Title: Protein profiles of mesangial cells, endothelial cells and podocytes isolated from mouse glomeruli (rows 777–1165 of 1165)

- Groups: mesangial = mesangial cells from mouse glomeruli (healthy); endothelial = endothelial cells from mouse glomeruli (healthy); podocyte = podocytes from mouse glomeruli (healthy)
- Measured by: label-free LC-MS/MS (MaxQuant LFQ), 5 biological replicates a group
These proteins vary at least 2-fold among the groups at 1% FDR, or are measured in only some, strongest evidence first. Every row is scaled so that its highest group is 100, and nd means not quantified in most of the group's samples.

gene,accession,protein,mesangial,endothelial,podocyte
Klc2,D3YXZ3,Kinesin light chain,nd,30,100
Tspan15,F7BWT7,Tetraspanin-15,66,30,100
Kif5b,Q61768,Kinesin-1 heavy chain,46,100,85
Lap3,Q9CPY7,Cytosol aminopeptidase,42,43,100
Erbin,Q80TH2,Erbin,52,40,100
Ptbp3,Q8BHD7,Polypyrimidine tract-binding protein 3,42,70,100
Abcg2,Q7TMS5,Broad substrate specificity ATP-binding cassette transporter ABCG2,75,100,35
Otud7b,B2RUR8,OTU domain-containing protein 7B,33,54,100
Tmcc3,Q8R310,Transmembrane and coiled-coil domain protein 3,39,100,79
Fam98b,Q80VD1,Protein FAM98B,88,46,100
Strn,O55106,Striatin,82,100,41
Fam162a,Q9D6U8,Protein FAM162A,100,24,37
Sdf2l1,Q9ESP1,Stromal cell-derived factor 2-like protein 1,36,34,100
Micu1,Q8VCX5,"Calcium uptake protein 1, mitochondrial",42,35,100
Sacs,Q9JLC8,Sacsin,79,26,100
Dtd1,Q9DD18,D-aminoacyl-tRNA deacylase 1,39,65,100
Cltb,Q6IRU5,Clathrin light chain B,28,65,100
Srsf4,Q8VE97,Serine/arginine-rich splicing factor 4,72,100,30
Ifitm2,Q99J93,Interferon-induced transmembrane protein 2,45,40,100
Map4k4,P97820,Mitogen-activated protein kinase kinase kinase kinase 4,100,72,29
Prorsd1,Q9D820,Prolyl-tRNA synthetase associated domain-containing protein 1,37,nd,100
Snap23,O09044,Synaptosomal-associated protein 23,50,100,37
Atp2c1,Q80XR2,Calcium-transporting ATPase type 2C member 1,100,61,43
Arhgap17,Q3UIA2,Rho GTPase-activating protein 17,40,86,100
Taok2,Q6ZQ29,Serine/threonine-protein kinase TAO2,39,100,nd
Slc29a1,Q9JIM1,Equilibrative nucleoside transporter 1,49,100,34
Ilvbl,Q8BU33,2-hydroxyacyl-CoA lyase 2,46,33,100
Gstt1,Q64471,Glutathione S-transferase theta-1,89,32,100
Dynll1,P63168,"Dynein light chain 1, cytoplasmic",59,100,28
Renbp,P82343,N-acylglucosamine 2-epimerase,87,100,41
Gart,Q64737,Trifunctional purine biosynthetic protein adenosine-3,36,53,100
Akap8,Q9DBR0,A-kinase anchor protein 8,100,82,41
Surf6,P70279,Surfeit locus protein 6,54,100,36
Nt5c2,Q3V1L4,Cytosolic purine 5'-nucleotidase,34,61,100
Smarca4,Q3TKT4,SWI/SNF-related matrix-associated actin-dependent regulator of chromatin subfamily A member 4,100,87,49
Maoa,Q64133,Amine oxidase [flavin-containing] A,49,96,100
Bcat2,O35855,"Branched-chain-amino-acid aminotransferase, mitochondrial",67,45,100
Prdx4,O08807,Peroxiredoxin-4,100,85,42
Rtcb,Q99LF4,RNA-splicing ligase RtcB homolog,77,47,100
Irf2bpl,Q8K3X4,Probable E3 ubiquitin-protein ligase IRF2BPL,32,100,75
Prmt5,A0A0R4J049,Protein arginine N-methyltransferase 5,44,34,100
Ifit1,Q64282,Antiviral innate immune response effector IFIT1,100,30,nd
Wdr37,Q8CBE3,WD repeat-containing protein 37,34,100,63
Safb,D3YXK2,Scaffold attachment factor B1,74,100,46
Iqsec1,Q8R0S2,IQ motif and SEC7 domain-containing protein 1,64,100,36
Rrbp1,Q99PL5,Ribosome-binding protein 1,58,100,48
Llgl1,Q80Y17,Lethal(2) giant larvae protein homolog 1,100,43,98
Mtss1,Q8R1S4,Protein MTSS 1,nd,38,100
Wbp2,P97765,WW domain-binding protein 2,50,36,100
Msra,Q9D6Y7,Mitochondrial peptide methionine sulfoxide reductase,88,42,100
RTRAF,Q9CQE8,"RNA transcription, translation and transport factor protein",62,30,100
Cr1l,Q64735,Complement component receptor 1-like protein,36,100,98
Aak1,Q3UHJ0,AP2-associated protein kinase 1,36,55,100
Hspa4l,P48722,Heat shock 70 kDa protein 4L,37,46,100
Arhgef12,Q8R4H2,Rho guanine nucleotide exchange factor 12,48,57,100
Chp1,P61022,Calcineurin B homologous protein 1,100,46,48
Cyrib,Q921M7,CYFIP-related Rac1 interactor B,76,44,100
Bax,Q07813,Apoptosis regulator BAX,62,100,39
Mapk14,P47811,Mitogen-activated protein kinase 14,81,100,42
Ptpn11,P35235,Tyrosine-protein phosphatase non-receptor type 11,78,46,100
Mapre1,Q61166,Microtubule-associated protein RP/EB family member 1,45,100,39
Slc25a1,Q8JZU2,"Tricarboxylate transport protein, mitochondrial",100,29,55
Eif4h,Q9WUK2,Eukaryotic translation initiation factor 4H,65,100,37
Ppa2,Q91VM9,"Inorganic pyrophosphatase 2, mitochondrial",100,49,97
Smarcd3,Q6P9Z1,SWI/SNF-related matrix-associated actin-dependent regulator of chromatin subfamily D member 3,100,nd,37
Arid1a,A2BH40,AT-rich interactive domain-containing protein 1A,60,100,44
Mrc2,Q64449,C-type mannose receptor 2,31,nd,100
Gss,P51855,Glutathione synthetase,41,40,100
Itsn1,Q9Z0R4,Intersectin-1,100,37,38
Lnpep,Q8C129,Leucyl-cystinyl aminopeptidase,61,45,100
Gne,Q91WG8,Bifunctional UDP-N-acetylglucosamine 2-epimerase/N-acetylmannosamine kinase,47,100,nd
Vps13a,Q5H8C4,Intermembrane lipid transfer protein VPS13A,nd,33,100
Rell1,Q8K2J7,RELT-like protein 1,37,100,nd
Rufy1,Q8BIJ7,RUN and FYVE domain-containing protein 1,54,100,43
Sardh,Q99LB7,"Sarcosine dehydrogenase, mitochondrial",100,36,41
Mcfd2,Q8K5B2,Multiple coagulation factor deficiency protein 2 homolog,42,31,100
Ik,Q9Z1M8,Protein Red,76,100,38
Tbc1d2b,Q3U0J8,TBC1 domain family member 2B,100,43,nd
Scarb2,O35114,Lysosome membrane protein 2,100,44,32
Fkbp5,Q64378,Peptidyl-prolyl cis-trans isomerase FKBP5,100,53,44
Emc7,Q9EP72,Endoplasmic reticulum membrane protein complex subunit 7,44,34,100
Uprt,B1AVZ0,Uracil phosphoribosyltransferase homolog,33,53,100
Gsdmd,Q9D8T2,Gasdermin-D,nd,100,41
Atp6v1g1,Q9CR51,V-type proton ATPase subunit G 1,38,79,100
Itgb1,P09055,Integrin beta-1,100,48,87
Sirpa,P97797,Tyrosine-protein phosphatase non-receptor type substrate 1,26,nd,100
Reep5,Q60870,Receptor expression-enhancing protein 5,35,68,100
Triobp,Q99KW3,TRIO and F-actin-binding protein,96,100,45
Arrb2,Q91YI4,Beta-arrestin-2,100,72,33
Washc5,Q8C2E7,WASH complex subunit 5,48,100,91
Rcn1,Q05186,Reticulocalbin-1,100,49,32
Tbl1xr1,Q8BHJ5,F-box-like/WD repeat-containing protein TBL1XR1,100,40,51
Erlin1,Q91X78,Erlin-1,nd,40,100
Cep250,Q60952,Centrosome-associated protein CEP250,100,48,nd
Stxbp1,O08599,Syntaxin-binding protein 1,60,100,47
Prkar1a,Q9DBC7,cAMP-dependent protein kinase type I-alpha regulatory subunit,80,100,40
Cfl1,P18760,Cofilin-1,100,49,38
Dmd,P11531,Dystrophin,100,nd,49
Vat1,Q62465,Synaptic vesicle membrane protein VAT-1 homolog,44,100,42
Rbp1,Q00915,Retinol-binding protein 1,100,nd,37
Ablim1,Q8K4G5,Actin-binding LIM protein 1,33,100,nd
Bicd2,Q921C5,Protein bicaudal D homolog 2,49,100,39
Hmgb3,O54879,High mobility group protein B3,35,78,100
Rcc2,Q8BK67,Protein RCC2,68,100,37
Mtch2,Q791V5,Mitochondrial carrier homolog 2,100,45,60
Dab2,P98078,Disabled homolog 2,34,54,100
Gga1,Q8R0H9,ADP-ribosylation factor-binding protein GGA1,45,100,38
Tmx4,Q8C0L0,Thioredoxin-related transmembrane protein 4,43,82,100
Coro1b,Q9WUM3,Coronin-1B,100,61,50
Cbx5,Q61686,Chromobox protein homolog 5,100,47,47
Anxa7,Q07076,Annexin A7,50,94,100
Rdh14,Q9ERI6,Retinol dehydrogenase 14,100,38,64
Cpd,O89001,Carboxypeptidase D,38,31,100
Anxa6,F8WIT2,Annexin,100,77,33
Cnn3,Q9DAW9,Calponin-3,57,100,31
Ahctf1,Q8CJF7,Protein ELYS,65,100,46
Usp6nl,Q80XC3,USP6 N-terminal-like protein,100,33,nd
Pds5b,Q4VA53,Sister chromatid cohesion protein PDS5 homolog B,73,100,43
Ttc7b,E9Q6P5,Tetratricopeptide repeat protein 7B,nd,100,38
Kifbp,Q6ZPU9,KIF-binding protein,nd,40,100
Wdr77,Q99J09,Methylosome protein WDR77,nd,34,100
Ctsa,P16675,Lysosomal protective protein,100,39,100
Pik3r1,P26450,Phosphatidylinositol 3-kinase regulatory subunit alpha,100,37,52
Akr1b10,G5E895,aldose reductase,100,40,92
Comt,O88587,Catechol O-methyltransferase,100,54,42
Ywhab,Q9CQV8,14-3-3 protein beta/alpha,100,94,49
Phpt1,Q9DAK9,14 kDa phosphohistidine phosphatase,100,39,62
Lyar,Q08288,Cell growth-regulating nucleolar protein,49,100,45
Rps6ka3,P18654,Ribosomal protein S6 kinase alpha-3,47,63,100
Ccar2,Q8VDP4,Cell cycle and apoptosis regulator protein 2,76,100,45
Myo10,F8VQB6,Unconventional myosin-X,100,nd,43
Hsd17b8,P50171,(3R)-3-hydroxyacyl-CoA dehydrogenase,50,32,100
Stt3a,P46978,Dolichyl-diphosphooligosaccharide--protein glycosyltransferase subunit STT3A,60,44,100
Rad23a,P54726,UV excision repair protein RAD23 homolog A,40,100,52
Col4a2,P08122,Collagen alpha-2(IV) chain,100,31,34
Pmm2,Q9Z2M7,Phosphomannomutase 2,43,100,52
Snrk,Q8VDU5,SNF-related serine/threonine-protein kinase,42,100,nd
Rmdn1,Q9DCV4,Regulator of microtubule dynamics protein 1,100,37,91
Pgam5,Q8BX10,"Serine/threonine-protein phosphatase PGAM5, mitochondrial",44,100,52
Vdac2,Q60930,Non-selective voltage-gated ion channel VDAC2,64,47,100
Mocs1,Q5RKZ7,Molybdenum cofactor biosynthesis protein 1,89,47,100
Gpam,Q61586,"Glycerol-3-phosphate acyltransferase 1, mitochondrial",57,34,100
Mapre2,Q8R001,Microtubule-associated protein RP/EB family member 2,44,100,67
Rpl29,P47915,Large ribosomal subunit protein eL29,62,100,35
Ctsb,P10605,Cathepsin B,47,45,100
Ggps1,Q9WTN0,Geranylgeranyl pyrophosphate synthase,100,74,44
Mgat1,P27808,"Alpha-1,3-mannosyl-glycoprotein 2-beta-N-acetylglucosaminyltransferase",nd,100,45
Mgat2,Q921V5,"Alpha-1,6-mannosyl-glycoprotein 2-beta-N-acetylglucosaminyltransferase",41,38,100
Ate1,Q9Z2A5,Arginyl-tRNA--protein transferase 1,100,70,48
Nectin2,P32507,Nectin-2,68,40,100
Inpp4a,E9Q9A0,Inositol polyphosphate-4-phosphatase type I A,nd,34,100
Lrch1,P62046,Leucine-rich repeat and calponin homology domain-containing protein 1,52,42,100
Dcaf8,Q8N7N5,DDB1- and CUL4-associated factor 8,35,40,100
Ppwd1,Q8CEC6,Peptidylprolyl isomerase domain and WD repeat-containing protein 1,52,100,40
Mogs,Q80UM7,Mannosyl-oligosaccharide glucosidase,55,45,100
Iars2,Q8BIJ6,"Isoleucine--tRNA ligase, mitochondrial",100,62,50
Pitpna,P53810,Phosphatidylinositol transfer protein alpha isoform,45,100,43
Zc3h4,Q6ZPZ3,Zinc finger CCCH domain-containing protein 4,59,100,48
Acadm,P45952,"Medium-chain specific acyl-CoA dehydrogenase, mitochondrial",100,39,95
Gatad2a,Q8CHY6,Transcriptional repressor p66 alpha,nd,100,43
Rer1,Q9CQU3,Protein RER1,43,40,100
Ctsd,P18242,Cathepsin D,55,46,100
Cdc42ep4,Q9JM96,Cdc42 effector protein 4,42,100,nd
Strn4,P58404,Striatin-4,66,100,45
Prkar2a,P12367,cAMP-dependent protein kinase type II-alpha regulatory subunit,47,53,100
Mapkap1,Q8BKH7,Target of rapamycin complex 2 subunit MAPKAP1,nd,37,100
Nit1,Q8VDK1,Deaminated glutathione amidase,74,46,100
Hsd17b10,O08756,3-hydroxyacyl-CoA dehydrogenase type-2,100,48,79
Sp1,O89090,Transcription factor Sp1,54,100,41
Fmo5,P97872,Flavin-containing monooxygenase 5,100,47,37
Ugp2,Q91ZJ5,UTP--glucose-1-phosphate uridylyltransferase,58,47,100
Ephb4,P54761,Ephrin type-B receptor 4,38,100,nd
Stt3b,Q3TDQ1,Dolichyl-diphosphooligosaccharide--protein glycosyltransferase subunit STT3B,59,47,100
Ergic3,Q9CQE7,Endoplasmic reticulum-Golgi intermediate compartment protein 3,41,52,100
Park7,Q99LX0,Parkinson disease protein 7 homolog,46,52,100
Gpx1,P11352,Glutathione peroxidase 1,92,100,43
Pir,Q9D711,Pirin,100,38,nd
Capza2,P47754,F-actin-capping protein subunit alpha-2,86,45,100
Phf2,Q9WTU0,Lysine-specific demethylase PHF2,94,100,45
Erp44,Q9D1Q6,Endoplasmic reticulum resident protein 44,46,57,100
Acp2,P24638,Lysosomal acid phosphatase,100,36,77
Ppp1cb,P62141,Serine/threonine-protein phosphatase PP1-beta catalytic subunit,100,47,62
Trip11,E9Q512,Thyroid hormone receptor interactor 11,65,100,39
Dnajc11,Q5U458,DnaJ homolog subfamily C member 11,50,36,100
Ap1b1,O35643,AP-1 complex subunit beta-1,46,98,100
Hdhd3,Q9CYW4,Haloacid dehalogenase-like hydrolase domain-containing protein 3,100,35,nd
Mboat7,Q8CHK3,Membrane-bound acylglycerophosphatidylinositol O-acyltransferase MBOAT7,63,44,100
Trappc11,B2RXC1,Trafficking protein particle complex subunit 11,42,100,70
Znf22,Q9ERU3,Zinc finger protein 22,100,86,38
Galnt2,Q6PB93,Polypeptide N-acetylgalactosaminyltransferase 2,100,44,88
Arpc5,Q9CPW4,Actin-related protein 2/3 complex subunit 5,68,41,100
Septin7,E9Q1G8,Septin,100,74,48
Tns2,Q8CGB6,Tensin-2,85,45,100
Syne2,Q6ZWQ0,Nesprin-2,64,100,43
Herc4,Q6PAV2,Probable E3 ubiquitin-protein ligase HERC4,63,43,100
Acyp1,P56376,Acylphosphatase-1,nd,48,100
Fubp1,Q91WJ8,Far upstream element-binding protein 1,46,100,44
Eefsec,Q9JHW4,Selenocysteine-specific elongation factor,94,44,100
Dbt,P53395,"Lipoamide acyltransferase component of branched-chain alpha-keto acid dehydrogenase complex, mitochondrial",100,49,73
Armc10,Q9D0L7,Armadillo repeat-containing protein 10,100,41,51
Brd2,Q7JJ13,Bromodomain-containing protein 2,80,100,47
Asl,Q91YI0,Argininosuccinate lyase,39,42,100
Stk24,Q99KH8,Serine/threonine-protein kinase 24,73,47,100
Emc2,Q9CRD2,ER membrane protein complex subunit 2,51,44,100
Ociad1,Q9CRD0,OCIA domain-containing protein 1,60,43,100
Gclc,P97494,Glutamate--cysteine ligase catalytic subunit,55,100,44
Spag9,Q58A65,C-Jun-amino-terminal kinase-interacting protein 4,52,100,43
Mecp2,Q9Z2D6,Methyl-CpG-binding protein 2,77,100,49
Psap,Q61207,Prosaposin,100,nd,40
Zdhhc17,Q80TN5,Palmitoyltransferase ZDHHC17,100,47,97
Grap,Q9CX99,GRB2-related adapter protein,39,100,nd
Dgkz,Q80UP3,Diacylglycerol kinase zeta,43,100,nd
Man2b2,O54782,Epididymis-specific alpha-mannosidase,91,46,100
Rtn3,Q9ES97,Reticulon-3,46,55,100
Dpp7,Q9ET22,Dipeptidyl peptidase 2,88,46,100
Znf326,O88291,DBIRD complex subunit ZNF326,63,100,46
Klc4,Q9DBS5,Kinesin light chain 4,43,65,100
Trrap,Q80YV3,Transformation/transcription domain-associated protein,90,100,44
Vangl1,Q80Z96,Vang-like protein 1,nd,100,41
Plec,Q9QXS1,Plectin,49,100,69
Ufsp2,Q99K23,Ufm1-specific protease 2,65,42,100
Rpn1,Q91YQ5,Dolichyl-diphosphooligosaccharide--protein glycosyltransferase subunit 1,59,45,100
Tmed7,E9Q7G1,Transmembrane emp24 domain-containing protein 7,50,54,100
Mdh1,P14152,"Malate dehydrogenase, cytoplasmic",100,46,96
Ubxn1,Q922Y1,UBX domain-containing protein 1,49,100,54
Acsl5,Q8JZR0,Long-chain-fatty-acid--CoA ligase 5,47,100,58
Clptm1,Q8VBZ3,Putative lipid scramblase CLPTM1,48,79,100
Cox15,Q8BJ03,Heme A synthase COX15,75,39,100
Tmed5,Q9CXE7,Transmembrane emp24 domain-containing protein 5,44,60,100
Fam98a,Q3TJZ6,Protein FAM98A,60,47,100
Hs1bp3,Q3TC93,HCLS1-binding protein 3,80,100,46
Gstm5,P48774,Glutathione S-transferase Mu 5,41,43,100
Pnn,O35691,Pinin,77,100,46
Eif4e,P63073,Eukaryotic translation initiation factor 4E,44,100,87
Dusp3,Q9D7X3,Dual specificity protein phosphatase 3,42,100,60
Map2k6,P70236,Dual specificity mitogen-activated protein kinase kinase 6,84,100,43
Arfgap2,Q99K28,ADP-ribosylation factor GTPase-activating protein 2,47,100,51
Bcam,Q9R069,Basal cell adhesion molecule,100,77,47
Cpne1,Q8C166,Copine-1,69,100,46
Thrap3,Q569Z6,Thyroid hormone receptor-associated protein 3,82,100,47
Dtx3l,Q3UIR3,E3 ubiquitin-protein ligase DTX3L,46,100,nd
Map3k5,O35099,Mitogen-activated protein kinase kinase kinase 5,100,47,69
Vps13c,Q8BX70,Intermembrane lipid transfer protein VPS13C,57,100,49
Gtf2f1,Q3THK3,General transcription factor IIF subunit 1,50,100,43
Setd7,Q8VHL1,Histone-lysine N-methyltransferase SETD7,98,44,100
Suclg1,Q9WUM5,"Succinate--CoA ligase [ADP/GDP-forming] subunit alpha, mitochondrial",71,44,100
Ddost,O54734,Dolichyl-diphosphooligosaccharide--protein glycosyltransferase 48 kDa subunit,66,49,100
Pts,Q9R1Z7,6-pyruvoyl tetrahydrobiopterin synthase,nd,43,100
Dhcr7,O88455,7-dehydrocholesterol reductase,nd,47,100
Hprt1,P00493,Hypoxanthine-guanine phosphoribosyltransferase,44,100,76
Thyn1,Q91YJ3,Thymocyte nuclear protein 1,72,49,100
Gtf2i,Q9ESZ8,General transcription factor II-I,100,97,47
Slc25a24,Q8BMD8,Mitochondrial adenyl nucleotide antiporter SLC25A24,83,100,44
Dock1,Q8BUR4,Dedicator of cytokinesis protein 1,68,100,49
Slc27a4,Q91VE0,Long-chain fatty acid transport protein 4,65,48,100
Rnf40,Q3U319,E3 ubiquitin-protein ligase BRE1B,66,100,45
Pcyox1l,Q8C7K6,Prenylcysteine oxidase 1-like,nd,100,44
Tapbp,Q9R233,Tapasin,42,100,55
Q91V76,Q91V76,Ester hydrolase C11orf54 homolog,76,46,100
Crnkl1,P63154,Crooked neck-like protein 1,54,100,46
Slc30a9,Q5IRJ6,"Proton-coupled zinc antiporter SLC30A9, mitochondrial",42,44,100
Mcu,Q3UMR5,"Calcium uniporter protein, mitochondrial",54,50,100
Ptpn13,G5E8B1,Tyrosine-protein phosphatase non-receptor type 13,100,nd,40
Rimoc1,Q8BR90,RAB7A-interacting MON1-CCZ1 complex subunit 1,63,46,100
Arhgef11,Q68FM7,Rho guanine nucleotide exchange factor 11,100,46,71
Lactb2,Q99KR3,Endoribonuclease LACTB2,44,44,100
Tsn,Q62348,Translin,100,50,79
Rab33b,O35963,Ras-related protein Rab-33B,71,100,50
Acaa1a/Acaa1b,Q921H8,"3-ketoacyl-CoA thiolase A, peroxisomal",93,49,100
Ahcyl2,Q68FL4,Putative adenosylhomocysteinase 3,50,48,100
Nsfl1c,Q9CZ44,NSFL1 cofactor p47,55,100,50
Terf2,O35144,Telomeric repeat-binding factor 2,61,100,47
H1f10,Q80ZM5,"H1 histone family, member X",100,36,nd
Esam,Q925F2,Endothelial cell-selective adhesion molecule,51,100,nd
Tjp2,Q9Z0U1,Tight junction protein 2,100,90,45
Edf1,Q9JMG1,Endothelial differentiation-related factor 1,76,100,46
Rem1,O35929,GTP-binding protein REM 1,100,48,nd
Papss1,Q60967,Bifunctional 3'-phosphoadenosine 5'-phosphosulfate synthase 1,62,100,46
Phip,Q8VDD9,PH-interacting protein,100,68,50
Ppme1,Q8BVQ5,Protein phosphatase methylesterase 1,45,95,100
Hnrnpm,Q9D0E1,Heterogeneous nuclear ribonucleoprotein M,70,100,47
Fam50a,Q9WV03,Protein FAM50A,66,100,48
Fn3krp,Q8K274,Ketosamine-3-kinase,48,50,100
Slc25a13,Q9QXX4,"Electrogenic aspartate/glutamate antiporter SLC25A13, mitochondrial",94,45,100
Fkbp10,Q61576,Peptidyl-prolyl cis-trans isomerase FKBP10,100,46,nd
Elp3,Q9CZX0,Elongator complex protein 3,65,48,100
Itsn2,Q9Z0R6,Intersectin-2,47,100,60
Ints7,Q7TQK1,Integrator complex subunit 7,100,89,49
Hectd1,Q69ZR2,E3 ubiquitin-protein ligase HECTD1,53,48,100
Scamp4,Q9JKV5,Secretory carrier-associated membrane protein 4,46,84,100
Arhgef1,Q61210,Rho guanine nucleotide exchange factor 1,65,100,47
Mpv17,P19258,Mitochondrial inner membrane protein Mpv17,80,47,100
Acy3,Q91XE4,N-acyl-aromatic-L-amino acid amidohydrolase (carboxylate-forming),100,50,nd
Mta1,Q8K4B0,Metastasis-associated protein MTA1,100,98,49
Pcyox1,Q9CQF9,Prenylcysteine oxidase 1,100,48,100
Ggt5,Q9Z2A9,Glutathione hydrolase 5 proenzyme,53,nd,100
Rbm14,Q8C2Q3,RNA-binding protein 14,63,100,48
Aldh4a1,Q8CHT0,"Delta-1-pyrroline-5-carboxylate dehydrogenase, mitochondrial",100,47,91
Bcap29,Q61334,B-cell receptor-associated protein 29,48,100,91
Cadm4,Q8R464,Cell adhesion molecule 4,100,nd,44
Me2,Q99KE1,"NAD-dependent malic enzyme, mitochondrial",100,55,49
Bcl2l1,Q64373,Bcl-2-like protein 1,100,64,50
Pik3r4,Q8VD65,Phosphoinositide 3-kinase regulatory subunit 4,65,100,49
Rbms2,Q8VC70,"RNA-binding motif, single-stranded-interacting protein 2",50,80,100
Becn1,O88597,Beclin-1,73,100,50
Znf185,Q62394,Zinc finger protein 185,37,nd,100
Cavin3,Q91VJ2,Caveolae-associated protein 3,nd,40,100
Tceal3/Tceal5,Q8R0A5,Transcription elongation factor A protein-like 3,100,nd,51
Ppp1r18,Q8BQ30,Phostensin,100,81,nd
Nostrin,Q6WKZ7,Nostrin,89,100,nd
Pcdh1,F7BJK1,Protocadherin 1,100,90,nd
Alcam,Q61490,CD166 antigen,100,nd,93
Ifi204,P0DOV2,Interferon-activable protein 204,90,100,nd
Ifi203,O35368,Interferon-activable protein 203,93,100,nd
Uba7,Q9DBK7,Ubiquitin-like modifier-activating enzyme 7,98,100,nd
Rftn1,Q6A0D4,Raftlin,99,100,nd
Sh3tc1,G3X9F6,SH3 domain and tetratricopeptide repeats 1,nd,100,nd
Arhgef16,Q3U5C8,Rho guanine nucleotide exchange factor 16,nd,nd,100
Upp1,P52624,Uridine phosphorylase 1,nd,100,nd
Sh2d4a,Q9D7V1,SH2 domain-containing protein 4A,nd,nd,100
Serping1,P97290,Plasma protease C1 inhibitor,100,nd,nd
Jcad,Q5DTX6,Junctional cadherin 5-associated protein,nd,100,nd
Aif1l,Q9EQX4,Allograft inflammatory factor 1-like,nd,nd,100
Gcc2,Q8CHG3,GRIP and coiled-coil domain-containing protein 2,nd,100,nd
Gimap5/Gimap3,Q8BWF2,GTPase IMAP family member 5,nd,100,nd
Dtna,Q9D2N4,Dystrobrevin alpha,nd,nd,100
Arhgap27,A2AB59,Rho GTPase-activating protein 27,nd,100,nd
Dock10,Q8BZN6,Dedicator of cytokinesis protein 10,100,nd,nd
Adgrf5,G5E8Q8,Adhesion G protein-coupled receptor F5,nd,100,nd
Plcg2,Q8CIH5,"1-phosphatidylinositol 4,5-bisphosphate phosphodiesterase gamma-2",nd,100,nd
Stk26,Q99JT2,Serine/threonine-protein kinase 26,nd,nd,100
S100a16,Q9D708,Protein S100-A16,nd,100,nd
Xrcc1,Q60596,DNA repair protein XRCC1,nd,100,nd
Nova2,A0A1W2P872,RNA-binding protein Nova-2,nd,100,nd
Ctnnal1,O88327,Alpha-catulin,nd,nd,100
Cacna2d2,Q6PHS9,Voltage-dependent calcium channel subunit alpha-2/delta-2,nd,nd,100
Gimap1,P70224,GTPase IMAP family member 1,nd,100,nd
Eps8,Q08509,Epidermal growth factor receptor kinase substrate 8,100,nd,nd
Cd63,P41731,CD63 antigen,100,nd,nd
Ptprb,B2RU80,Receptor-type tyrosine-protein phosphatase beta,nd,100,nd
Gimap8,Q75N62,GTPase IMAP family member 8,nd,100,nd
Exoc3l4,Q6DIA2,Exocyst complex component 3-like protein 4,100,nd,nd
Pak1,G5E884,Non-specific serine/threonine protein kinase,nd,nd,100
Garre1,Q8C5X1,Granule associated Rac and RHOG effector 1,nd,100,nd
Gucy1a2,F8VQK3,Guanylate cyclase soluble subunit alpha-2,100,nd,nd
Scrn1,Q9CZC8,Secernin-1,nd,nd,100
Tspan2,Q922J6,Tetraspanin-2,nd,nd,100
Tspan7,Q62283,Tetraspanin-7,nd,100,nd
Kiaa1671,Q8BRV5,Uncharacterized protein KIAA1671,nd,100,nd
Cldn5,O54942,Claudin-5,nd,nd,100
Afap1l1,Q8BZI0,Actin filament-associated protein 1-like 1,nd,100,nd
Glipr2,Q9CYL5,Golgi-associated plant pathogenesis-related protein 1,100,nd,nd
Gprin3,Q8BWS5,G protein-regulated inducer of neurite outgrowth 3,100,nd,nd
Ada,P03958,Adenosine deaminase,nd,100,nd
Atp13a3,Q5XF89,Polyamine-transporting ATPase 13A3,nd,100,nd
Impdh1,P50096,Inosine-5'-monophosphate dehydrogenase 1,nd,100,nd
Palmd,Q9JHU2,Palmdelphin,nd,100,nd
Nhsl2,B1AXH1,NHS-like protein 2,nd,100,nd
Cyp2s1,Q9DBX6,Cytochrome P450 2S1,nd,nd,100
Arhgap24,Q8C4V1,Rho GTPase-activating protein 24,nd,nd,100
Cttnbp2,B9EJA2,Cortactin-binding protein 2,nd,nd,100
Mgat5,Q8R4G6,"Alpha-1,6-mannosylglycoprotein 6-beta-N-acetylglucosaminyltransferase A",nd,nd,100
Rdh7,O88451,Retinol dehydrogenase 7,nd,nd,100
Fam117b,Q3U3E2,Protein FAM117B,nd,100,nd
Pi16,F6QYZ5,,nd,100,nd
Myl3/Myl1,P09542,Myosin light chain 3,nd,nd,100
Ca13,Q9D6N1,Carbonic anhydrase 13,nd,nd,100
Fas,P25446,Tumor necrosis factor receptor superfamily member 6,nd,100,nd
Mcf2l,E9Q863,Guanine nucleotide exchange factor DBS,nd,100,nd
Smtn,Q921U8,Smoothelin,100,nd,nd
Tamalin,Q9JJA9,General receptor for phosphoinositides 1-associated scaffold protein,nd,100,nd
Mpp2,Q9WV34,MAGUK p55 subfamily member 2,100,nd,nd
Alox12,P39655,Polyunsaturated fatty acid lipoxygenase ALOX12,nd,100,nd
Frk,Q922K9,Tyrosine-protein kinase FRK,100,nd,nd
Basp1,Q91XV3,Brain acid soluble protein 1,100,nd,nd
Cdh5,P55284,Cadherin-5,nd,100,nd
Erg,P81270,Transcriptional regulator ERG,nd,100,nd
Ildr2,B5TVM2,Immunoglobulin-like domain-containing receptor 2,nd,nd,100
Nos3,P70313,Nitric oxide synthase 3,nd,100,nd
Kank1,E9Q238,KN motif and ankyrin repeat domains 1,nd,nd,100
Ece1,Q4PZA2,Endothelin-converting enzyme 1,nd,100,nd
Sigirr,Q9JLZ8,Single Ig IL-1-related receptor,nd,100,nd
Cxadr,P97792,Coxsackievirus and adenovirus receptor homolog,nd,nd,100
Pard6b,Q9JK83,Partitioning defective 6 homolog beta,nd,nd,100
Parvb,Q9ES46,Beta-parvin,nd,100,nd
Irag1,Q9WUX5,"Inositol 1,4,5-triphosphate receptor associated 1",100,nd,nd
Hyal2,O35632,Hyaluronidase-2,nd,100,nd
Phospho1,Q8R2H9,Phosphoethanolamine/phosphocholine phosphatase,nd,100,nd
Cd59a,O55186,CD59A glycoprotein,nd,nd,100